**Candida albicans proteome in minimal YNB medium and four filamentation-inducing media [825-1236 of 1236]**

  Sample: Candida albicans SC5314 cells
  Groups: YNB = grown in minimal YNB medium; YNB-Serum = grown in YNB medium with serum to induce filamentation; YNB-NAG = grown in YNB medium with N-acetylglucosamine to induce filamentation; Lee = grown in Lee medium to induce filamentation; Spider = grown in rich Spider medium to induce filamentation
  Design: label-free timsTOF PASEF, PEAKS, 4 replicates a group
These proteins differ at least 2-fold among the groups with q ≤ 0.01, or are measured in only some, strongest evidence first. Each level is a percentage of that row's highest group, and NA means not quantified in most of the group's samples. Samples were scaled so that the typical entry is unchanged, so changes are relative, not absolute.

gene_name	description	YNB	YNB-Serum	YNB-NAG	Lee	Spider
FPR3	FK506-binding protein 3	58	22	55	36	100
BGL2	Glucan 1,3-beta-glucosidase BGL2	51	100	62	69	23
ECM1	Ecm1p	100	29	55	26	42
CAP1	AP-1-like transcription factor CAP1	43	23	64	100	55
ASF1	Histone chaperone ASF1	54	100	80	29	25
SEC13	Protein transport protein SEC13	56	21	42	100	51
RPL27A	Large ribosomal subunit protein eL27	95	24	77	56	100
GPH1	Alpha-1,4 glucan phosphorylase	79	35	59	100	80
HAL21	3'(2'),5'-bisphosphate nucleotidase 1	40	100	64	44	23
RPL29	Large ribosomal subunit protein eL29	100	22	80	66	95
orf19.11019	Vacuolar membrane protein	19	100	23	32	27
orf19.13050	Transcription initiation factor IIF subunit alpha	84	36	58	27	100
TRA1	Histone acetyltransferase	100	23	58	36	53
orf19.9639	Cystathionine beta-lyase	70	21	100	99	58
SRB4	Mediator of RNA polymerase II transcription subunit 17	100	30	64	50	25
orf19.14172	Oxysterol-binding protein	46	100	35	80	43
orf19.6608	DDE-1 domain-containing protein	24	67	21	100	96
orf19.11980	Enoyl reductase (ER) domain-containing protein	99	24	82	100	28
orf19.1738.1	Tubulin-specific chaperone A	40	100	61	38	25
AYR1	Acylglycerone-phosphate reductase	24	100	34	26	22
orf19.9614	Nfu_N domain-containing protein	25	100	35	20	24
orf19.9338	Phosducin domain-containing protein	19	100	42	36	47
ATP20	F1F0 ATP synthase subunit g	72	23	100	58	89
orf19.12197	Ornithine cyclodeaminase	31	25	25	62	100
SKP1	E3 ubiquitin ligase complex SCF subunit	38	100	67	50	31
orf19.8978	PCI domain-containing protein	56	24	100	99	61
orf19.6990	Peptidyl-prolyl cis-trans isomerase	24	98	60	61	100
orf19.7288	Acyl-CoA dehydrogenase NM domain-like protein	100	28	96	70	59
orf19.11410	Zinc finger protein	99	91	59	22	100
DIP5	Dip5p	19	97	29	29	100
ENA21	P-type Na(+) transporter	34	86	30	100	55
IPP1	Inorganic pyrophosphatase	31	100	42	39	28
orf19.8806	E3 ubiquitin-protein ligase listerin	58	25	61	53	100
FAA4	Long-chain fatty acid-CoA ligase	80	31	62	100	94
RPS1	Small ribosomal subunit protein eS1	100	26	69	49	90
orf19.9866	SnoRNA-binding rRNA-processing protein	50	27	61	21	100
orf19.13618	DAO domain-containing protein	21	100	28	NA	NA
LYS21	homocitrate synthase	50	19	53	39	100
NCP1	NADPH--cytochrome P450 reductase	43	32	35	100	44
LKH1	Leucine aminopeptidase 2	25	100	46	27	25
orf19.12521	Nicotinate-nucleotide pyrophosphorylase [carboxylating]	41	91	100	80	22
orf19.8967	RRM domain-containing protein	76	48	65	28	100
orf19.14009	Putative serine hydrolase	37	100	30	22	25
orf19.11593	Nudix hydrolase domain-containing protein	23	100	33	21	31
CYS3	Cystathionine gamma-lyase	39	100	36	33	42
TUP1	Transcriptional repressor TUP1	53	20	45	100	50
PRE3	proteasome endopeptidase complex	82	25	94	100	65
PFK1	ATP-dependent 6-phosphofructokinase	100	37	79	93	53
DED1	ATP-dependent RNA helicase DED1	91	38	57	36	100
GIG1	N-acetylglucosamine-induced protein 1	28	100	100	59	28
SRD1	Srd1p	27	42	22	100	19
HSP70	Heat shock protein HSP70	33	28	60	100	44
orf19.10946	Oxidored_FMN domain-containing protein	51	32	48	100	28
MRP8	Mrp8p	26	31	53	100	42
orf19.14039	Acid phosphatase	99	22	100	79	70
SOU1	Sorbose reductase SOU1	100	31	54	66	29
orf19.7672	Derlin	25	31	32	28	100
ENP2	Ribosome biosynthesis protein	62	87	59	20	100
orf19.8510	AMP deaminase	100	21	96	68	44
CLU1	Clustered mitochondria protein homolog	54	40	58	33	100
orf19.8300	Serine-rich adhesin for platelets	54	33	28	100	35
orf19.9815	Mitochondrial nucleoid protein	82	27	92	57	100
NDE1	NADH-ubiquinone reductase (H(+)-translocating)	77	64	55	100	23
FUN12	Eukaryotic translation initiation factor 5B	65	26	32	37	100
GLN1	Glutamine synthetase	100	32	76	58	78
FDC1	Ferulic acid decarboxylase 1	69	62	100	36	23
MNT1	Glycolipid 2-alpha-mannosyltransferase 1	83	22	51	66	100
ENO1	Enolase 1	52	100	57	66	31
ARO3	Phospho-2-dehydro-3-deoxyheptonate aldolase	39	100	46	33	26
orf19.13975	Putative serine/threonine-protein phosphatase	22	47	48	45	100
CDC10	Cell division control protein 10	33	48	35	100	64
orf19.12079	DLH domain-containing protein	40	100	90	64	30
HPT1	Hypoxanthine phosphoribosyltransferase	43	100	51	27	39
PGK1	Phosphoglycerate kinase	46	100	44	54	26
orf19.7798	Triglyceride lipase	51	81	100	49	26
SSN6	Transcription regulator	94	32	81	83	100
CPR6	Peptidyl-prolyl cis-trans isomerase D	30	49	76	100	68
orf19.12198	Alkaline phosphatase	100	NA	30	69	24
RBK1	Ribokinase	38	100	32	36	22
RPS14B	Small ribosomal subunit protein uS11	100	27	75	48	77
RPS10	Small ribosomal subunit protein eS10	100	27	66	52	76
HBR1	Adenylate kinase isoenzyme 6 homolog HBR1	35	100	62	27	26
GRE2	Gre2p	34	100	35	76	22
RPS20	Small ribosomal subunit protein uS10	100	25	60	54	86
orf19.14045	RING-type domain-containing protein	52	100	69	23	41
RPS15	Small ribosomal subunit protein uS19	100	24	68	50	76
SLP3	PHB domain-containing protein	22	50	56	93	100
OCH1	Initiation-specific alpha-1,6-mannosyltransferase	46	NA	27	53	100
NAT4	N-alpha-acetyltransferase 40	27	100	30	45	21
RPS23A	Small ribosomal subunit protein uS12	100	22	80	51	77
RPL28	Large ribosomal subunit protein uL15	100	30	66	58	86
orf19.6901	5'-(N(7)-methyl 5'-triphosphoguanosine)-(mRNA) diphosphatase	56	100	60	36	25
POL30	Proliferating cell nuclear antigen	53	100	63	34	37
PRE8	Proteasome core particle subunit alpha 2	58	28	67	100	73
PRC3	Carboxypeptidase	60	30	35	100	39
orf19.7489.3	Bola-like protein	37	100	63	32	24
HSP90	Heat shock protein 90 homolog	53	38	100	71	92
TSC13	Trans-2-enoyl-CoA reductase (NADPH)	59	26	48	49	100
PUP1	proteasome endopeptidase complex	41	29	44	100	39
orf19.14050	Aldo_ket_red domain-containing protein	38	100	86	40	30
SPB1	AdoMet-dependent rRNA methyltransferase SPB1	97	79	49	22	100
GLE2	RNA export factor	38	38	32	100	36
URA3	Orotidine 5'-phosphate decarboxylase	44	100	68	35	31
LAT1	Acetyltransferase component of pyruvate dehydrogenase complex	100	63	75	98	38
orf19.12880	ribonuclease Z	31	NA	27	24	100
orf19.7160	ANK_REP_REGION domain-containing protein	29	100	59	34	63
orf19.9187	Cyclin-dependent serine/threonine protein kinase	100	29	38	40	70
URA6	Uridylate kinase	31	100	45	68	23
FIS1	Mitochondrial fission 1 protein	25	100	22	43	25
orf19.9818	Proteasome assembly chaperone 2	25	100	45	46	28
orf19.13712	Ribosome biosynthesis protein	66	23	51	39	100
RFC1	Replication factor C subunit 1	100	31	54	55	90
orf19.7957	Cleavage and polyadenylation specificity factor subunit 2	100	26	60	56	92
BMT1	Beta-mannosyltransferase 1	28	37	31	100	36
ORM1	Sphingolipid homeostasis protein	26	100	25	45	29
DCK1	Dck1p	36	36	46	62	100
orf19.14133	SHNi-TPR domain-containing protein	38	100	44	30	28
PUP2	Proteasome core particle subunit alpha 5	64	28	79	100	52
orf19.9193	NADH dehydrogenase [ubiquinone] 1 alpha subcomplex subunit	47	100	49	25	29
ADE2	Phosphoribosylaminoimidazole carboxylase	64	31	61	78	100
UBI3	Ubiquitin-ribosomal protein eS31 fusion protein	66	25	75	55	100
EBP7	Ebp7p	100	75	65	92	24
SUR2	Sphingosine hydroxylase	40	25	33	45	100
orf19.7519	Uncharacterized protein	50	100	70	27	40
POL5	DNA-directed DNA polymerase	100	30	74	36	95
MNS1	alpha-1,2-Mannosidase	82	30	49	99	100
orf19.6867	Cytochrome b5 heme-binding domain-containing protein	31	97	100	47	33
MNN11	Alpha-1,6-mannosyltransferase	35	43	31	56	100
GLK1	Phosphotransferase	65	77	67	100	33
HAM1	Inosine triphosphate pyrophosphatase	67	100	58	31	31
ECI1	Dodecenoyl-CoA isomerase	100	30	48	40	34
orf19.11094	zf-CHCC domain-containing protein	29	100	48	24	46
orf19.6923.1	Transmembrane protein	30	100	29	49	63
orf19.2639.2	Sm-like protein	48	100	43	29	29
orf19.12309	OBG-type G domain-containing protein	100	57	81	28	67
orf19.1267.1	Complex1_LYR_dom domain-containing protein	100	23	77	36	39
orf19.7109	ANK_REP_REGION domain-containing protein	34	98	100	34	37
RAD50	MRX complex DNA-binding subunit	81	26	69	100	50
orf19.11096	Paf1-domain-containing protein	83	30	70	78	100
TUB4	Tubulin gamma chain	93	NA	44	27	100
AAT21	Aspartate aminotransferase	35	34	53	100	43
CDC43	Geranylgeranyl transferase type-1 subunit beta	35	100	39	31	32
DIP2	SnoRNA-binding rRNA-processing protein	65	43	100	37	100
SPT7	SAGA histone acetyltransferase complex subunit	100	29	63	83	46
orf19.12418	nicotinamide-nucleotide adenylyltransferase	42	100	52	58	32
RPS24	Small ribosomal subunit protein eS24	87	32	70	55	100
ARP8	Actin-related protein 8	44	100	30	43	43
RPL14	Large ribosomal subunit protein eL14	100	26	65	46	88
COX19	Cytochrome c oxidase assembly protein COX19	32	100	58	39	27
orf19.8830	Eisosome protein SEG1	39	73	29	100	26
orf19.12962	Signal recognition particle subunit SRP72	79	32	83	49	100
CDC12	Septin	33	48	40	100	86
SEC4	Ras-related protein SEC4	56	25	45	100	77
orf19.11559	Exosome non-catalytic core subunit	48	NA	45	24	100
NCB2	Negative cofactor 2 transcription regulator complex subunit	100	95	63	73	29
HSP12	Hsp12p	100	73	87	79	30
RPL11	Large ribosomal subunit protein uL5	78	31	72	50	100
orf19.8972	DUF866-domain-containing protein	28	100	66	33	31
PFK2	ATP-dependent 6-phosphofructokinase	100	37	75	86	41
MAS1	mitochondrial processing peptidase	86	31	100	28	50
TRM6	tRNA (adenine(58)-N(1))-methyltransferase non-catalytic subunit TRM6	100	33	75	38	72
MEU1	S-methyl-5'-thioadenosine phosphorylase	64	28	72	38	100
orf19.7012	Mitochondrial 37S ribosomal protein MRPS16	100	33	68	28	54
CLA4	Serine/threonine-protein kinase CLA4	37	97	34	74	100
KGD2	dihydrolipoyllysine-residue succinyltransferase	92	34	86	77	100
GPM2	Phosphoglycerate mutase	73	73	39	100	24
DBP4	ATP-dependent RNA helicase DBP4	70	34	62	34	100
orf19.9659	Transcription factor IIF subunit	43	64	30	26	100
RPS4A	40S ribosomal protein S4	100	29	67	55	86
orf19.10226	Elongator complex protein 2	70	29	100	91	75
MGE1	GrpE protein homolog	100	97	86	25	35
FOX3	acetyl-CoA C-acyltransferase	95	31	83	65	100
SRG1	HAD-superfamily hydrolase	61	100	80	67	37
CYP1	Peptidyl-prolyl cis-trans isomerase	48	100	75	64	29
orf19.12980	Golgi apparatus membrane protein TVP38	100	NA	36	60	44
TMP1	Thymidylate synthase	100	35	90	55	99
MCM6	DNA replication licensing factor MCM6	89	35	66	37	100
GGA2	Phosphatidylinositol 4-phosphate-binding protein	55	45	42	93	100
DOT4	Ubiquitin-specific protease	63	25	33	44	100
PTC5	Type 2C protein phosphatase	78	32	73	76	100
PDA1	Pyruvate dehydrogenase E1 component subunit alpha	99	44	91	100	44
orf19.11208	rRNA-binding ribosome biosynthesis protein	51	65	29	30	100
UBC13	E2 ubiquitin-conjugating protein	44	100	49	30	37
SGT2	Sgt2p	44	31	57	100	79
NPL4	Nuclear protein localization protein 4	69	32	66	95	100
orf19.6916	Protein ATP11, mitochondrial	34	100	51	30	79
RMS1	Ribosomal lysine N-methyltransferase 4	64	29	58	100	60
orf19.14096	Signal recognition particle subunit SRP68	65	27	55	44	100
CBF5	H/ACA ribonucleoprotein complex subunit CBF5	78	28	35	38	100
orf19.13460	t-SNARE syntaxin	82	34	94	97	100
CHT2	Chitinase 2	56	31	27	100	48
SEP7	Septation protein 7	35	81	45	100	53
DLD1	D-lactate dehydrogenase (cytochrome)	100	29	63	64	27
orf19.9362	Glyoxylate reductase	77	29	77	100	67
orf19.11368	Spore coat protein	29	100	80	49	28
orf19.12270	inorganic diphosphatase	39	100	58	40	29
orf19.10432	Apyrase	55	100	26	39	94
RPL7A	Large ribosomal subunit protein uL30	100	30	62	51	90
NAB3	Nab3p	100	29	96	84	74
ERG1	Squalene epoxidase ERG1	53	100	33	69	57
KAR2	Endoplasmic reticulum chaperone BiP	41	38	72	100	61
DJP1	Djp1p	35	46	48	100	30
SLK19		43	33	27	100	44
LEU42	2-isopropylmalate synthase	47	100	45	32	31
YPD1	Phosphorelay intermediate protein YPD1	49	100	75	32	27
PLB3	Lysophospholipase	28	51	57	100	95
ERG12	Mevalonate kinase	95	100	76	32	65
orf19.11992	Eukaryotic translation initiation factor 3 subunit M	82	29	54	61	100
NOP4	mRNA-binding ribosome biosynthesis protein	84	85	60	36	100
ERG9	Squalene synthase ERG9	34	100	31	34	31
orf19.8184	Mitochondrial 54S ribosomal protein YmL32	42	30	37	28	100
PDX3	pyridoxal 5'-phosphate synthase	81	100	81	64	33
MRT4	Ribosome assembly factor mrt4	100	40	62	42	85
ZWF1	Glucose-6-phosphate 1-dehydrogenase	79	55	69	100	35
NCE103	Carbonic anhydrase	100	43	56	93	33
XKS1	Xylulokinase	36	100	47	28	28
VPS1	Dynamin-like GTPase	53	32	53	100	70
CKA2	Casein kinase 2 catalytic subunit	44	27	47	100	64
orf19.9410	Altered inheritance of mitochondria protein 19, mitochondrial	79	30	100	89	76
RLI1	Fe-S cluster-binding ribosome biosynthesis protein	72	68	60	36	100
CDC37	Hsp90 co-chaperone Cdc37	37	100	54	60	38
NOP58	Nucleolar protein 58	72	30	49	36	100
KTR4	Putative mannosyltransferase	99	27	87	100	87
RPT4	Proteasome regulatory particle base subunit	100	35	74	94	70
MVP1	Sorting nexin MVP1	53	29	39	100	43
GCN20	Putative AAA family ATPase	67	100	45	33	91
orf19.10223	Guanine nucleotide exchange factor	86	32	92	83	100
ACH1	Acetyl-CoA hydrolase	83	33	100	61	97
orf19.7297	Putative cystathionine beta-lyase	35	100	43	58	41
orf19.10819	Reverse transcriptase domain-containing protein	61	100	69	30	37
orf19.12087	Peptide alpha-N-acetyltransferase	50	30	32	43	100
LSM6	U4/U6-U5 snRNP complex subunit	35	100	35	37	37
SIK1	snoRNP complex protein	82	28	45	38	100
RPS16A	Small ribosomal subunit protein uS9	100	31	60	32	81
orf19.2318.1	MARVEL domain-containing protein	41	81	32	65	100
STE23	Metalloendopeptidase	86	36	60	92	100
SDH2	Succinate dehydrogenase [ubiquinone] iron-sulfur subunit, mitochondrial	51	100	79	30	69
UBA4	Adenylyltransferase and sulfurtransferase UBA4	33	31	49	100	48
ADO1	Adenosine kinase	76	100	87	41	32
PGA63	Protein transport protein SEC31	61	36	60	100	65
orf19.13496	CCR4-NOT core subunit	74	31	85	100	81
orf19.11679	Nucleoporin NDC1	41	100	30	28	98
MTR2	Mtr2p	63	27	60	48	100
SSZ1	Ssz1p	90	33	100	61	91
orf19.8149	tRNA (Cytosine-5-)-methyltransferase	55	98	100	34	53
PRE7	Proteasome core particle subunit beta 6	51	53	54	100	33
SCS7	Ceramide very long chain fatty acid hydroxylase	29	66	34	38	100
RPN12	Proteasome regulatory particle lid subunit	100	34	82	78	51
SIS1	Type II HSP40 co-chaperone	46	54	45	100	33
ATP2	ATP synthase subunit beta	63	37	90	100	91
orf19.7152	PALP domain-containing protein	32	100	39	56	51
PDE2	Phosphodiesterase	90	94	82	100	28
RPL33A	Large ribosomal subunit protein eL33	71	31	59	31	100
SLA1	Actin cytoskeleton-regulatory complex protein SLA1	100	33	100	88	83
ADE6	phosphoribosylformylglycinamidine synthase	33	100	40	40	38
ERG6	Sterol 24-C-methyltransferase	64	86	40	100	99
FAD2	Fad2p	100	44	55	56	31
CUE5	Ubiquitin-binding protein	29	100	36	62	34
PGA52	Probable circularly permuted 1,3-beta-glucanase PGA52	64	75	100	91	31
orf19.9759	Mitochondrial 54S ribosomal protein YmL7/YmL5	97	41	85	38	100
HEM1	5-aminolevulinate synthase, mitochondrial	100	60	65	30	65
TFS1	Tfs1p	65	88	100	53	33
ABP1	Abp1p	47	35	51	100	47
orf19.12051	Exosome non-catalytic core subunit	31	100	33	29	72
orf19.10521	Tricalbin-3	39	89	53	99	100
orf19.8800	Phosphatidylinositol-binding protein	39	67	59	100	69
RPT1	Proteasome regulatory particle base subunit	88	37	100	95	82
SEC7	Arf family guanine nucleotide exchange factor	100	32	86	82	61
LAP41	Metalloaminopeptidase	80	52	73	100	33
RPS9B	Small ribosomal subunit protein uS4	100	36	61	36	85
CAM1	Translation elongation factor EF1B gamma	72	35	85	64	100
RSM25	Small ribosomal subunit protein mS23	90	39	99	52	100
USO1	Uso1p	47	100	34	42	48
CAALFM_C504910WA	rRNA-processing protein EFG1	68	30	89	39	100
orf19.8264	Ring-infected erythrocyte surface antigen	45	30	34	100	66
SWI1	Swi1p	100	37	67	42	87
RPO21	DNA-directed RNA polymerase subunit	100	46	65	41	78
RRP6	Exosome nuclease subunit	59	40	38	38	100
MRPL6	Mitochondrial 54S ribosomal protein YmL16	81	92	62	31	100
EFT2	Elongation factor 2	87	34	91	74	100
DPS1-1	aspartate--tRNA ligase	72	41	100	40	70
GLR1	Glutathione reductase	47	38	44	100	33
ATF1	Atf1p	93	60	100	45	31
PGI1	Glucose-6-phosphate isomerase	71	98	67	100	37
ERV25	Endoplasmic reticulum vesicle protein 25	32	42	34	100	65
RPA135	DNA-directed RNA polymerase subunit beta	35	100	45	43	55
EMP70	Transmembrane 9 superfamily member	95	39	56	89	100
orf19.12211	Low temperature requirement A	36	100	37	85	59
orf19.2168.3	Protein YOP1	74	39	49	87	100
MIC60	MICOS complex subunit MIC60	48	100	39	76	32
NCS2	Cytoplasmic tRNA 2-thiolation protein 2	46	NA	40	32	100
orf19.9679	DUF2797 domain-containing protein	90	31	100	83	90
orf19.12012	Transcription elongation factor	36	98	37	35	100
RSC2	Chromatin structure-remodeling complex subunit RSC1	100	34	49	65	82
SAP9	Secreted aspartic protease 9	36	100	48	98	51
NOP15	rRNA-binding ribosome biosynthesis protein	98	62	59	31	100
ZUO1	Zuotin	72	35	72	46	100
ILV3	dihydroxy-acid dehydratase	100	64	78	41	41
orf19.9192	Non-specific serine/threonine protein kinase	32	38	42	84	100
TUB2	Tubulin beta chain	49	37	56	82	100
DHH1	ATP-dependent RNA helicase DHH1	100	41	55	54	83
BLM3	Blm3p	100	36	76	53	43
GVP36	Gvp36p	66	35	76	77	100
RFC5	Replication factor C subunit 5	100	67	44	32	87
SKI8	SKI complex subunit WD repeat protein	100	40	90	86	87
CAALFM_C604650WA	Vacuolar membrane protease	46	33	33	100	54
MRP20	Mitochondrial 54S ribosomal protein YmL41	96	35	89	53	100
EHD3	3-hydroxyisobutyryl-CoA hydrolase	100	39	85	96	51
CDC54	DNA replication licensing factor MCM4	100	34	87	97	85
GBP2	Single-stranded telomeric DNA-binding/mRNA-binding protein	94	40	90	84	100
CWH43	Cwh43p	33	37	39	59	100
RPL31B	Large ribosomal subunit protein eL31	100	39	78	60	100
orf19.8169	Chromatin modification protein	39	100	50	34	45
ROT2	Glucan 1\3-alpha-glucosidase ROT2	43	58	36	100	61
SEC11	Signal peptidase complex catalytic subunit SEC11	42	51	50	99	100
LHS1	Hsp70 family chaperone	46	41	46	100	55
orf19.11680	Mitochondrial 37S ribosomal protein PET123	100	39	86	46	74
TRR1	Thioredoxin reductase	37	100	62	78	43
CCT8	CCT-theta	77	36	87	82	100
NDH51	NADH dehydrogenase [ubiquinone] flavoprotein 1, mitochondrial	51	100	52	35	59
SAC6	Fimbrin	90	42	89	100	55
ECM33	Ecm33p	36	71	62	100	48
CAF16	Putative ATP-binding cassette family ATPase	46	100	38	66	33
HSP60	Heat shock protein 60, mitochondrial	50	36	100	41	67
URA4	dihydroorotase	45	100	52	39	43
GTT11	glutathione transferase	37	100	38	50	35
MED1	Mediator of RNA polymerase II transcription subunit 1	57	36	81	50	100
GND1	6-phosphogluconate dehydrogenase, decarboxylating	80	61	80	100	40
PWP1	rRNA-processing protein	57	52	58	38	100
AAT22	Aspartate aminotransferase	37	100	49	37	66
ADH2	Alcohol dehydrogenase 2	51	88	100	35	89
MET8	precorrin-2 dehydrogenase	85	100	38	57	57
YVC1	Calcium channel YVC1	37	77	41	100	54
SIN3	Transcriptional regulator	79	36	86	100	74
SBA1	Hsp90 cochaperone	36	92	100	92	46
orf19.11339	Transcriptional regulatory protein LGE1	97	39	54	44	100
SER33	phosphoglycerate dehydrogenase	85	41	80	100	56
BNI4	Bni4p	40	NA	37	100	38
ARC1	Arc1p	80	35	99	86	100
orf19.6264.3	PRA1 family protein	52	100	42	90	61
TMA19	Translationally-controlled tumor protein homolog	44	100	57	44	41
MCA1	Metacaspase-1	44	94	72	100	47
TAF14	TATA-binding protein-associated factor	62	64	41	100	54
MRPL40	Mitochondrial 54S ribosomal protein YmL40	95	38	93	44	100
SUI3	Translation initiation factor eIF2 subunit beta	68	66	55	42	100
MRP7	54S ribosomal protein L2, mitochondrial	80	47	81	41	100
TRM82	tRNA (guanine-N(7)-)-methyltransferase non-catalytic subunit TRM82	65	100	53	37	51
OSH3	Oxysterol-binding protein related protein	68	87	100	48	40
MRPL51	Large ribosomal subunit protein mL43	64	39	79	40	100
CDC19	Pyruvate kinase	81	39	73	100	44
PRE9	Proteasome core particle subunit alpha 3	70	40	80	100	48
MAK21	RNA-binding ribosome biosynthesis protein	88	41	46	51	100
CHC1	Clathrin heavy chain	86	44	83	100	85
GCN1	Gcn1p	76	37	70	54	100
orf19.7437	Acetyltransferase	41	100	38	48	91
LAG1	Sphingosine N-acyltransferase	47	78	38	100	73
OST1	Dolichyl-diphosphooligosaccharide--protein glycosyltransferase subunit 1	40	100	46	95	75
CMP1	Serine/threonine-protein phosphatase	53	39	58	100	44
GCV1	Aminomethyltransferase	44	100	54	40	39
MET16	Phosphoadenylyl-sulfate reductase (Thioredoxin)	100	67	66	38	39
PMA1	Plasma membrane ATPase	38	48	55	100	63
orf19.12551	TOG domain-containing protein	100	42	77	72	92
THS1	threonine--tRNA ligase	99	41	99	79	100
orf19.10849	arginine--tRNA ligase	48	100	56	38	49
orf19.8687	NTF2 domain-containing protein	44	100	40	43	57
ALO1	D-arabinono-1,4-lactone oxidase	38	79	46	100	80
CAT1	Peroxisomal catalase	96	47	100	44	89
DUR1:2	Bifunctional urea carboxylase/allophanate hydrolase	100	45	57	44	49
OBPA	Oxysterol-binding protein-like protein OBPa	48	100	40	65	44
CTA1	Cta1p	57	89	68	100	40
SBP1	Sbp1p	47	100	64	60	42
orf19.10875	Mitochondrial 54S ribosomal protein YmL22	88	60	98	46	100
orf19.10571	Inclusion body protein	41	70	98	100	45
orf19.13170	Mitochondrial 37S ribosomal protein MRP4	100	53	74	39	100
RPN10	Proteasome regulatory particle base subunit	75	40	75	100	55
ENT3	Ent3p	40	49	39	100	57
HIS4	Histidine biosynthesis trifunctional protein	100	48	82	81	42
HMT1	Protein-arginine omega-N methyltransferase	86	86	73	39	100
HGT1	High-affinity glucose transporter 1	41	55	45	100	63
GCR3	Nuclear cap-binding protein complex subunit 1	83	49	84	42	100
MRPL8	Mitochondrial 54S ribosomal protein YmL8	94	41	82	50	100
RAS1	Ras-like protein 1	43	100	48	100	43
MET15	Bifunctional cysteine synthase/O-acetylhomoserine aminocarboxypropyltransferase	40	89	55	100	49
SPF1	Ion-transporting P-type ATPase	57	41	51	100	81
SHM2	Serine hydroxymethyltransferase, cytosolic	72	42	71	100	81
orf19.11652	Mitochondrial 37S ribosomal protein MRPS17	97	56	100	41	88
orf19.9194	Deoxyhypusine synthase	68	89	46	44	100
UBP6	Ubiquitin carboxyl-terminal hydrolase	68	44	73	100	65
PDC11	Pyruvate decarboxylase	100	62	92	93	48
orf19.14143	37S ribosomal protein rsm28	95	56	77	44	100
orf19.12875	Mitochondrial 54S ribosomal protein RML2	100	45	85	43	98
MSI3	Heat shock protein homolog SSE1	85	45	99	98	100
orf19.11040	Importin N-terminal domain-containing protein	85	44	77	57	100
TRP3	Multifunctional tryptophan biosynthesis protein	95	45	100	81	86
MIS12	Mis12p	100	77	58	44	53
ANB1	Eukaryotic translation initiation factor 5A	66	100	52	74	45
orf19.13623	IFRD domain-containing protein	78	43	100	88	86
PBS2	Mitogen-activated protein kinase kinase	49	69	45	100	79
CEF3	Elongation factor 3	98	45	100	73	94
TOM20	Mitochondrial import receptor subunit TOM20	81	43	78	88	100
orf19.13010	ribonuclease H	68	43	100	47	77
SSD1	Virulence protein SSD1	84	46	77	100	86
RPL5	Large ribosomal subunit protein uL18	100	58	83	47	88
RPN7	Proteasome regulatory particle lid subunit	100	46	76	83	63
GUT1	glycerol kinase	66	46	82	88	100
DBP5	ATP-dependent RNA helicase DBP5	85	47	72	83	100
orf19.10540	37S ribosomal protein S24, mitochondrial	100	57	84	46	85
TUB1	Tubulin alpha chain	47	76	60	97	100
RFA1	Replication protein A subunit	100	47	81	59	87
TSR2	Tsr2p	89	100	90	47	92
orf19.9035	Glutamine-dependent NAD(+) synthetase	100	49	90	92	58
orf19.8128	Mitochondrial 37S ribosomal protein NAM9	100	49	96	52	90